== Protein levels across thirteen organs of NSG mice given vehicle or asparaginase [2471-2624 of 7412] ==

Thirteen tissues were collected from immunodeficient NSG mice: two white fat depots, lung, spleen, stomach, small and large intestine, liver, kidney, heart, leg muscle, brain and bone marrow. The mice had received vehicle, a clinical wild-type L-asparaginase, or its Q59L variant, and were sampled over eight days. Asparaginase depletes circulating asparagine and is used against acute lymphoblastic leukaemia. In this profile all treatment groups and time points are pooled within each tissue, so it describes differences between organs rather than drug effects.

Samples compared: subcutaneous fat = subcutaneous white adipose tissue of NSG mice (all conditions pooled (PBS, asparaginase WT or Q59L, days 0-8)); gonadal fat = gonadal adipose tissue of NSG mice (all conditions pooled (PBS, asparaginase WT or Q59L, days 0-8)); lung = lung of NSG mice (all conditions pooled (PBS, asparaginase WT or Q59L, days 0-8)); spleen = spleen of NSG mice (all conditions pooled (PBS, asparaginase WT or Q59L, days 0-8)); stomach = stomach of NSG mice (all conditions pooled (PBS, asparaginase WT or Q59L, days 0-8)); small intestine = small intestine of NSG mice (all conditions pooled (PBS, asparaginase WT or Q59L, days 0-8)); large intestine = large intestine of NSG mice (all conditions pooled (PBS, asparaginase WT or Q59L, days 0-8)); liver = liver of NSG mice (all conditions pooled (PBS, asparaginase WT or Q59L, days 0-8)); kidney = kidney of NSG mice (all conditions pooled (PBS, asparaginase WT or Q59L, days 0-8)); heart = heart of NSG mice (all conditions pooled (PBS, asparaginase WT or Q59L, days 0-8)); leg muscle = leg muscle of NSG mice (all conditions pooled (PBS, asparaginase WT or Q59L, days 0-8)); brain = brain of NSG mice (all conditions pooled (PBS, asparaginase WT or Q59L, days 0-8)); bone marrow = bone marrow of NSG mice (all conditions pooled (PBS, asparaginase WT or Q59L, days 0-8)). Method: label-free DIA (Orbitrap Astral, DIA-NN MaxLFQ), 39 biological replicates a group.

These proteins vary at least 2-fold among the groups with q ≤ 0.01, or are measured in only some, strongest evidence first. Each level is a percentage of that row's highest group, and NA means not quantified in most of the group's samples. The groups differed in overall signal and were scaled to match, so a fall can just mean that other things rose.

gene_name,protein_id,protein,subcutaneous fat,gonadal fat,lung,spleen,stomach,small intestine,large intestine,liver,kidney,heart,leg muscle,brain,bone marrow
Pin1,Q9QUR7,Peptidyl-prolyl cis-trans isomerase NIMA-interacting 1,33,37,31,28,26,15,34,24,42,61,50,100,27
Naglu,O88325,Alpha-N-acetylglucosaminidase,64,59,30,94,29,NA,61,100,53,30,29,15,73
Ubtf,P25976,Nucleolar transcription factor 1,32,33,45,21,38,100,51,32,31,20,18,28,15
Bak1,O08734,Bcl-2 homologous antagonist/killer,23,21,25,71,29,NA,46,NA,NA,NA,NA,15,100
Asns,Q61024,Asparagine synthetase [glutamine-hydrolyzing],66,100,15,75,71,70,32,NA,15,NA,NA,27,84
Phactr4,Q501J7,Phosphatase and actin regulator 4,19,19,42,20,27,31,37,41,100,22,15,22,23
Mrps15,Q9DC71,Small ribosomal subunit protein uS15m,35,36,15,25,41,45,48,69,88,100,51,29,24
Glmp,Q9JHJ3,Glycosylated lysosomal membrane protein,41,47,38,31,25,20,24,46,100,22,NA,15,45
Pptc7,Q6NVE9,Protein phosphatase PTC7 homolog,20,21,16,15,34,NA,25,22,29,100,74,63,15
Vma21,Q78T54,Vacuolar ATPase assembly integral membrane protein Vma21,41,56,39,43,30,NA,22,18,NA,18,15,100,46
Tf,Q921I1,Serotransferrin,79,72,44,35,28,31,17,100,77,63,91,15,61
Cd9,P40240,CD9 antigen,62,19,100,53,47,37,38,NA,15,NA,NA,60,36
Rpn1,Q91YQ5,Dolichyl-diphosphooligosaccharide--protein glycosyltransferase subunit 1,70,61,70,72,100,56,86,77,38,15,20,31,77
Obsl1,D3YYU8,Obscurin-like protein 1,26,20,21,NA,16,NA,15,NA,NA,97,100,NA,19
Itga2b,Q9QUM0,Integrin alpha-IIb,31,27,40,100,40,49,27,23,15,35,23,16,99
Adh5,P28474,Alcohol dehydrogenase class-3,26,33,15,28,40,22,30,100,44,38,48,25,26
Macf1,Q9QXZ0,"Microtubule-actin cross-linking factor 1, isoforms 1/2/3/4",15,16,100,33,32,19,17,16,19,15,24,54,22
Nampt,Q99KQ4,Nicotinamide phosphoribosyltransferase,37,39,21,31,16,33,23,23,36,100,47,15,34
Wasl,Q91YD9,Actin nucleation-promoting factor WASL,51,44,82,39,43,46,61,72,52,30,21,100,15
Gnl3,Q8CI11,Guanine nucleotide-binding protein-like 3,25,27,27,74,30,79,34,45,30,100,88,15,61
Trmu,Q9DAT5,Mitochondrial tRNA-specific 2-thiouridylase 1,32,36,16,19,29,NA,36,41,46,100,48,35,15
Pgm2,Q7TSV4,Phosphopentomutase,48,43,71,45,50,77,100,21,28,19,15,16,43
Rfc4,Q99J62,Replication factor C subunit 4,15,17,17,68,30,29,28,21,NA,NA,NA,15,100
Irf6,P97431,Interferon regulatory factor 6,NA,NA,15,NA,51,100,65,42,48,NA,NA,NA,NA
Fer,P70451,Tyrosine-protein kinase Fer,100,38,51,41,65,43,63,15,19,NA,NA,25,38
Coro2a,Q8C0P5,Coronin-2A,NA,15,19,24,31,60,100,NA,18,NA,NA,86,23
Uqcc3,Q8K2T4,Ubiquinol-cytochrome-c reductase complex assembly factor 3,24,20,31,17,69,33,53,31,90,56,100,46,15
Ctnnbl1,Q9CWL8,Beta-catenin-like protein 1,15,16,28,41,33,100,32,56,25,NA,NA,26,58
Slc38a3,Q9DCP2,Sodium-coupled neutral amino acid transporter 3,NA,18,18,38,25,NA,23,100,16,15,NA,49,42
Arhgef2,Q60875,Rho guanine nucleotide exchange factor 2,26,23,76,51,30,23,20,15,31,19,17,100,57
Fkbp2,P45878,Peptidyl-prolyl cis-trans isomerase FKBP2,64,68,31,20,41,NA,47,100,36,18,15,40,22
Hyou1,Q9JKR6,Hypoxia up-regulated protein 1,32,32,28,36,48,30,50,100,36,15,21,29,42
Ppm1f,Q8CGA0,Protein phosphatase 1F,44,48,100,36,21,NA,15,22,15,29,22,56,40
Rnf14,Q9JI90,E3 ubiquitin-protein ligase RNF14,26,29,18,19,23,32,15,23,26,19,NA,100,16
Hint3,Q9CPS6,Adenosine 5'-monophosphoramidase HINT3,59,75,48,18,56,35,49,44,51,84,63,100,15
Rab3ip,Q68EF0,Rab-3A-interacting protein,NA,NA,15,NA,25,19,25,16,100,39,NA,24,NA
Yrdc,Q3U5F4,Threonylcarbamoyl-AMP synthase,NA,15,15,32,22,NA,21,100,NA,NA,NA,25,37
Ddah2,Q99LD8,Putative hydrolase DDAH2,77,54,100,21,28,22,33,17,28,50,28,34,15
Clic4,Q9QYB1,Chloride intracellular channel protein 4,44,51,100,53,26,15,34,26,81,69,17,26,36
Ppib,P24369,Peptidyl-prolyl cis-trans isomerase B,58,58,41,39,100,25,83,85,44,32,28,15,45
Aldh3a2,P47740,Aldehyde dehydrogenase family 3 member A2,36,36,63,19,65,48,33,100,81,15,NA,27,19
Acbd6,Q9D061,Acyl-CoA-binding domain-containing protein 6,22,30,21,18,18,NA,16,24,22,21,26,100,15
Gsk3a,Q2NL51,Glycogen synthase kinase-3 alpha,18,17,31,33,29,15,19,16,15,20,23,100,33
Galt,Q03249,Galactose-1-phosphate uridylyltransferase,44,40,64,69,33,73,46,100,56,92,33,15,80
Atp2b4,Q6Q477,Plasma membrane calcium-transporting ATPase 4,39,48,42,29,65,22,47,NA,16,15,20,100,20
Stxbp5,Q8K400,Syntaxin-binding protein 5,18,15,22,33,18,NA,19,NA,17,NA,NA,100,45
Ncbp2as2,A0A0J9YTR2,Ncbp2 antisense 2 (head to head),51,45,100,27,NA,NA,NA,25,18,34,NA,28,15
Pon2,Q62086,Serum paraoxonase/arylesterase 2,86,100,51,31,61,24,35,33,16,15,31,18,24
Sema4a,Q62178,Semaphorin-4A,21,11,25,33,100,82,28,NA,9,NA,NA,19,22
S100a4,P07091,Protein S100-A4,73,45,33,100,21,NA,31,NA,15,26,62,NA,89
Skp1,Q9WTX5,S-phase kinase-associated protein 1,58,59,32,15,46,30,47,55,94,71,97,100,20
Bst2,Q8R2Q8,Bone marrow stromal antigen 2,49,41,100,29,17,NA,28,28,15,40,31,17,17
Mta2,Q9R190,Metastasis-associated protein MTA2,33,29,57,75,48,57,59,30,35,15,24,25,100
Vps13d,B1ART2,Vacuolar protein sorting 13D,18,21,17,15,17,18,16,17,22,32,100,25,16
Ccdc136,Q3TVA9,Coiled-coil domain-containing protein 136,NA,NA,NA,86,NA,NA,NA,NA,NA,NA,NA,15,100
Plcd1,Q8R3B1,"1-phosphatidylinositol 4,5-bisphosphate phosphodiesterase delta-1",82,100,56,30,75,65,86,NA,24,74,45,56,15
Ube2o,Q6ZPJ3,(E3-independent) E2 ubiquitin-conjugating enzyme UBE2O,22,24,33,78,21,19,15,17,20,24,27,100,82
Arl15,Q8BGR6,ADP-ribosylation factor-like protein 15,40,31,100,20,24,NA,16,15,29,NA,NA,74,21
Gas7,Q60780,Growth arrest-specific protein 7,40,22,21,15,25,NA,16,NA,NA,NA,NA,100,18
Plod1,Q9R0E2,"Procollagen-lysine,2-oxoglutarate 5-dioxygenase 1",100,80,76,39,34,21,31,55,48,76,57,15,53
Gpsm3,Q3U1Z5,G-protein-signaling modulator 3,56,41,72,100,15,NA,24,51,35,24,NA,NA,98
Cep170,Q6A065,Centrosomal protein of 170 kDa,31,30,29,27,15,18,16,16,16,25,26,100,20
Ttc19,Q8CC21,"Tetratricopeptide repeat protein 19, mitochondrial",22,21,NA,NA,15,NA,18,28,39,100,56,59,NA
Stim1,P70302,Stromal interaction molecule 1,53,64,52,54,85,33,53,29,23,15,100,39,50
Glipr2,Q9CYL5,Golgi-associated plant pathogenesis-related protein 1,24,24,100,24,41,NA,36,NA,NA,NA,NA,15,61
Rrm2,P11157,Ribonucleoside-diphosphate reductase subunit M2,19,23,18,93,19,NA,17,NA,NA,30,34,15,100
Npl,Q9DCJ9,N-acetylneuraminate lyase,76,51,22,100,25,23,20,25,64,15,38,18,85
Nucb1,Q02819,Nucleobindin-1,59,57,28,15,40,68,100,92,91,35,34,23,18
Fads6,Q80UG1,Fatty acid desaturase 6,NA,NA,12,NA,50,NA,NA,100,NA,NA,NA,67,NA
Mpeg1,A1L314,Macrophage-expressed gene 1 protein,22,23,52,100,15,27,23,82,19,NA,NA,NA,59
Lrrfip2,Q91WK0,Leucine-rich repeat flightless-interacting protein 2,34,36,59,19,30,90,68,100,69,84,39,41,15
Ankrd44,B2RXR6,Serine/threonine-protein phosphatase 6 regulatory ankyrin repeat subunit B,40,43,100,61,33,24,24,15,31,NA,NA,21,90
Prrc1,Q3UPH1,Protein PRRC1,61,56,34,18,86,100,97,66,52,34,37,15,26
Apob,E9Q414,Apolipoprotein B-100,30,24,53,38,20,98,15,100,23,25,NA,20,34
Cnot1,Q6ZQ08,CCR4-NOT transcription complex subunit 1,36,30,74,100,65,50,50,30,28,15,NA,57,100
Uck1,P52623,Uridine-cytidine kinase 1,93,100,48,44,28,28,29,39,55,15,NA,46,33
Pafah1b2,Q61206,Platelet-activating factor acetylhydrolase IB subunit alpha2,48,46,33,20,15,36,23,21,26,29,28,100,18
Capn3,Q64691,Calpain-3,NA,NA,NA,NA,NA,67,NA,NA,NA,NA,100,NA,8
Rab10,P61027,Ras-related protein Rab-10,46,50,62,37,52,26,31,17,15,31,33,100,17
Aldh1a2,Q62148,Retinal dehydrogenase 2,NA,55,41,15,60,100,56,NA,27,21,28,23,22
Rdh11,Q9QYF1,Retinol dehydrogenase 11,42,61,85,58,55,NA,62,100,15,NA,NA,62,40
Ripk3,Q9QZL0,Receptor-interacting serine/threonine-protein kinase 3,21,18,26,82,19,68,43,15,NA,NA,NA,NA,100
Arhgdia,Q99PT1,Rho GDP-dissociation inhibitor 1,65,57,100,57,42,26,38,15,51,29,23,50,46
Cdc42ep1,Q91W92,Cdc42 effector protein 1,44,42,100,34,47,NA,22,42,31,41,45,38,15
Gtpbp1,O08582,GTP-binding protein 1,28,28,33,82,34,15,36,21,21,23,25,38,100
Gulp1,Q8K2A1,PTB domain-containing engulfment adapter protein 1,59,49,100,48,39,NA,32,NA,22,NA,NA,15,NA
Mustn1,Q99JI1,Musculoskeletal embryonic nuclear protein 1,23,16,19,NA,48,33,85,NA,NA,15,100,NA,NA
Gucy1b1,O54865,Guanylate cyclase soluble subunit beta-1,17,15,100,42,23,20,20,16,19,16,NA,64,19
Vamp8,O70404,Vesicle-associated membrane protein 8,28,21,100,33,44,23,20,24,51,15,NA,NA,53
Pml,Q60953,Protein PML,31,29,41,100,38,71,39,37,25,16,NA,15,73
Ugt1a6b,K9J7B2,UDP-glucuronosyltransferase,47,84,15,NA,NA,NA,NA,100,NA,NA,NA,NA,NA
Cntn6,Q9JMB8,Contactin-6,47,37,94,NA,83,100,NA,31,NA,52,NA,88,15
Golt1b,Q9CR60,Vesicle transport protein GOT1B,80,89,89,43,66,NA,100,19,21,NA,30,15,51
Gbe1,Q9D6Y9,"1,4-alpha-glucan-branching enzyme",68,81,25,17,24,NA,19,100,15,89,87,18,42
Hsp90b1,P08113,Endoplasmin,42,41,37,45,45,41,48,100,39,22,15,19,42
Abi1,Q8CBW3,Abl interactor 1,34,27,31,30,33,35,42,26,42,15,17,100,30
Card9,A2AIV8,Caspase recruitment domain-containing protein 9,15,NA,21,36,NA,NA,NA,NA,NA,NA,NA,NA,100
Esyt2,Q3TZZ7,Extended synaptotagmin-2,57,73,100,66,65,15,48,20,15,18,28,28,42
Plod3,Q9R0E1,Multifunctional procollagen lysine hydroxylase and glycosyltransferase LH3,100,96,78,46,38,29,38,29,28,45,44,15,51
Tmx4,Q8C0L0,Thioredoxin-related transmembrane protein 4,21,24,55,31,38,27,26,15,23,51,41,100,74
Ppp1r11,Q8K1L5,E3 ubiquitin-protein ligase PPP1R11,31,28,43,16,30,34,45,15,48,48,42,100,19
Stat5a,P42230,Signal transducer and activator of transcription 5A,17,21,15,25,19,NA,22,53,100,NA,NA,24,21
Lias,Q99M04,"Lipoyl synthase, mitochondrial",26,24,NA,17,15,37,22,67,62,100,38,18,20
C2cd2,E9Q3C1,C2 domain-containing protein 2,22,22,40,33,24,NA,15,100,27,NA,66,20,18
Nrbp2,Q91V36,Nuclear receptor-binding protein 2,38,56,58,15,67,19,51,25,18,29,NA,100,NA
Abca3,Q8R420,Phospholipid-transporting ATPase ABCA3,NA,15,100,37,33,NA,30,26,48,NA,NA,31,29
Cmpk2,Q3U5Q7,"UMP-CMP kinase 2, mitochondrial",43,29,47,43,16,100,30,15,27,37,24,38,38
Mrpl3,Q99N95,Large ribosomal subunit protein uL3m,27,28,15,21,32,40,41,22,56,100,43,37,24
C1s1,Q8CG14,Complement C1s-1 subcomponent,100,65,25,22,20,NA,19,35,20,28,34,NA,15
Sde2,Q8K1J5,Splicing regulator SDE2,20,16,20,33,59,100,30,25,37,NA,NA,16,30
Gadd45gip1,Q9CR59,Large ribosomal subunit protein mL64,23,29,16,31,28,50,70,95,64,100,39,38,28
Exoc2,Q9D4H1,Exocyst complex component 2,16,16,34,23,27,28,21,18,20,100,NA,41,20
Ncaph,Q8C156,Condensin complex subunit 2,NA,NA,16,100,18,34,23,NA,NA,NA,NA,NA,95
Lman2l,P59481,VIP36-like protein,97,100,29,23,45,19,42,18,30,16,40,45,29
F9,P16294,Coagulation factor IX,22,16,37,100,25,NA,16,64,63,48,NA,NA,27
Mpp1,P70290,55 kDa erythrocyte membrane protein,81,85,57,92,19,43,16,33,100,28,17,44,91
Hexb,P20060,Beta-hexosaminidase subunit beta,30,24,20,82,19,38,33,17,42,16,26,44,100
Aoc1,Q8JZQ5,Diamine oxidase [copper-containing],78,100,27,26,28,74,27,23,24,16,NA,71,23
Sh3bgrl3,Q91VW3,SH3 domain-binding glutamic acid-rich-like protein 3,54,44,NA,60,52,NA,43,16,39,41,33,100,83
Ssbp1,Q9CYR0,"Single-stranded DNA-binding protein, mitochondrial",20,18,16,26,NA,NA,NA,27,26,100,50,42,31
Arpc5l,Q9D898,Actin-related protein 2/3 complex subunit 5-like protein,16,16,21,29,30,29,27,28,32,42,30,100,21
Abcc3,B2RX12,ATP-binding cassette sub-family C member 3,NA,16,51,87,69,39,100,56,NA,NA,NA,NA,33
Map2k4,P47809,Dual specificity mitogen-activated protein kinase kinase 4,16,17,28,27,24,27,20,17,17,18,31,100,27
Atad2,Q8CDM1,ATPase family AAA domain-containing protein 2,81,64,41,31,26,16,20,NA,80,100,72,34,58
Rfk,Q8CFV9,Riboflavin kinase,27,23,23,30,30,100,53,16,29,31,49,62,25
Washc2,Q6PGL7,WASH complex subunit 2,41,33,27,20,23,35,24,71,100,24,25,33,16
Atl3,Q91YH5,Atlastin-3,77,100,85,46,66,31,44,25,18,NA,NA,16,27
Tmed7,D3YZZ5,Transmembrane emp24 domain-containing protein 7,81,82,16,38,100,NA,86,60,59,31,23,54,45
Pgap1,Q3UUQ7,GPI inositol-deacylase,17,16,22,27,100,NA,37,24,NA,NA,NA,53,27
Rcan1,Q9JHG6,Calcipressin-1,NA,16,NA,NA,NA,NA,NA,NA,NA,39,100,52,NA
Unc45b,Q8CGY6,Protein unc-45 homolog B,NA,NA,NA,NA,NA,NA,NA,NA,NA,56,100,NA,16
Cygb,Q9CX80,Cytoglobin,100,68,25,28,33,49,38,17,28,42,24,52,16
Acacb,E9Q4Z2,Acetyl-CoA carboxylase 2,100,94,17,23,49,NA,16,35,18,31,45,33,25
Copz1,P61924,Coatomer subunit zeta-1,73,78,65,75,89,25,93,100,47,16,16,34,91
Tprg1l,Q9DBS2,Tumor protein p63-regulated gene 1-like protein,23,20,27,17,18,NA,17,17,16,19,NA,100,NA
Ywhaq,P68254,14-3-3 protein theta,61,72,66,38,51,49,65,29,53,24,16,100,33
Slc9a1,Q61165,Sodium/hydrogen exchanger 1,26,24,37,36,100,36,40,NA,26,18,NA,59,16
Lpgat1,Q91YX5,Acyl-CoA:lysophosphatidylglycerol acyltransferase 1,72,100,48,16,16,18,19,36,18,NA,NA,59,27
Uqcc6,Q8BTC1,Ubiquinol-cytochrome c reductase complex assembly factor 6,19,16,22,33,24,29,36,21,56,100,NA,41,35
Tmem259,Q8CIV2,Membralin,NA,NA,31,NA,29,NA,NA,NA,NA,NA,NA,100,15
Sec61a1,P61620,Protein transport protein Sec61 subunit alpha isoform 1,36,42,48,65,100,32,76,64,23,16,NA,21,68
Mterf2,Q8BKY8,"Transcription termination factor 2, mitochondrial",NA,NA,NA,NA,26,NA,16,NA,NA,100,35,50,NA
Mrpl17,Q9D8P4,Large ribosomal subunit protein bL17m,17,16,NA,18,29,NA,43,35,28,100,42,29,20
Rps18,P62270,Small ribosomal subunit protein uS13,24,23,22,70,45,16,36,40,19,39,25,23,100
Apoc1,P34928,Apolipoprotein C-I,89,86,68,36,NA,55,16,74,57,100,41,32,42
Plekhg3,Q4VAC9,Pleckstrin homology domain-containing family G member 3,22,22,19,19,16,25,21,27,100,NA,NA,19,24
Gid8,Q9D7M1,Glucose-induced degradation protein 8 homolog,43,45,20,16,24,NA,29,34,36,56,100,43,24
Ctbs,Q8R242,Di-N-acetylchitobiase,60,55,45,67,23,26,38,40,100,40,47,16,67
Gclm,O09172,Glutamate--cysteine ligase regulatory subunit,27,35,47,93,24,16,22,86,71,35,23,32,100
Tnpo1,Q8BFY9,Transportin-1,54,55,100,76,72,42,55,37,38,21,16,47,80
Fndc1,A0A6I8MWX0,Fibronectin type III domain-containing protein 1,100,19,16,NA,24,NA,18,NA,NA,NA,85,NA,NA
Atpaf1,Q811I0,ATP synthase mitochondrial F1 complex assembly factor 1,31,29,16,16,28,31,28,34,80,100,56,73,19
Mob1b/Mob1a,Q8BPB0,MOB kinase activator 1B,34,31,68,100,56,61,41,18,26,NA,NA,16,95
Rpl36,P47964,Large ribosomal subunit protein eL36,16,17,30,100,48,55,33,34,27,31,21,32,78